**Mouse immortalized bone marrow-derived macrophages: untreated, LPS-stimulated, and norbergenin-pretreated then LPS-stimulated proteomes**

Immortalized mouse bone marrow-derived macrophages were left untreated, stimulated with bacterial lipopolysaccharide (LPS) for 8 hours, or pretreated for 1 hour with norbergenin before the same LPS stimulation. LPS activates Toll-like receptor signalling, driving NF-κB, MAPK and interferon responses and a shift in macrophage metabolism. Norbergenin is a polyphenolic gallic acid derivative found in medicinal plants and used in traditional anti-inflammatory remedies.

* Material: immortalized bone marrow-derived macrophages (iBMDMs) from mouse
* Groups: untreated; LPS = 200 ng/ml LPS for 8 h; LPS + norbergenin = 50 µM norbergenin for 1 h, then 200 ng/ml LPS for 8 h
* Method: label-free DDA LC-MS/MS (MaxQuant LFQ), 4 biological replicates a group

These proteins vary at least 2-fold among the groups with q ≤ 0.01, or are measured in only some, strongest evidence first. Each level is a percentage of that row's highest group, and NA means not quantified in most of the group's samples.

Gene,Protein id,Protein,untreated,LPS,LPS + norbergenin
Ifit1,Q64282,Antiviral innate immune response effector IFIT1,9,100,1
Ccl2,P10148,C-C motif chemokine 2,NA,100,3
Ifi205a,Q8CGE8,Interferon-activable protein 205-A,3,100,3
Ifit2,Q64112,Interferon-induced protein with tetratricopeptide repeats 2,7,100,5
Cebpd,Q00322,CCAAT/enhancer-binding protein delta,14,100,39
Cmpk2,Q3U5Q7,"UMP-CMP kinase 2, mitochondrial",27,100,21
Csf1r,P09581,Macrophage colony-stimulating factor 1 receptor,68,12,100
Ifit3,Q64345,Interferon-induced protein with tetratricopeptide repeats 3,20,100,19
Tgtp1/Tgtp2,Q62293,T-cell-specific guanine nucleotide triphosphate-binding protein 1,12,100,17
Acod1,P54987,Cis-aconitate decarboxylase,30,100,26
Daxx,O35613,Death domain-associated protein 6,19,100,23
Isg15,Q64339,Ubiquitin-like protein ISG15,46,100,38
Cd40,P27512,Tumor necrosis factor receptor superfamily member 5,28,100,34
Sqstm1,Q64337,Sequestosome-1,41,100,39
Icam1,P13597,Intercellular adhesion molecule 1,37,100,46
Cebpb,P28033,CCAAT/enhancer-binding protein beta,39,100,41
Marcksl1,P28667,MARCKS-related protein,46,100,43
Cd14,P10810,Monocyte differentiation antigen CD14,45,100,65

Many proteins that peak with LPS are interferon-stimulated gene products (IFIT1, IFIT2, IFIT3, ISG15, CMPK2, IFI205A, TGTP) alongside inflammatory mediators such as CCL2, ACOD1 (the itaconate-producing enzyme), CD40, ICAM1 and the C/EBP β and δ transcription factors. In cells pretreated with norbergenin, many of these stay close to untreated levels, IFIT1 most strikingly, while CD14 is only partly lowered. CCL2 was not detected in untreated cells, and the CSF1 receptor is lowest after LPS alone and highest with norbergenin pretreatment.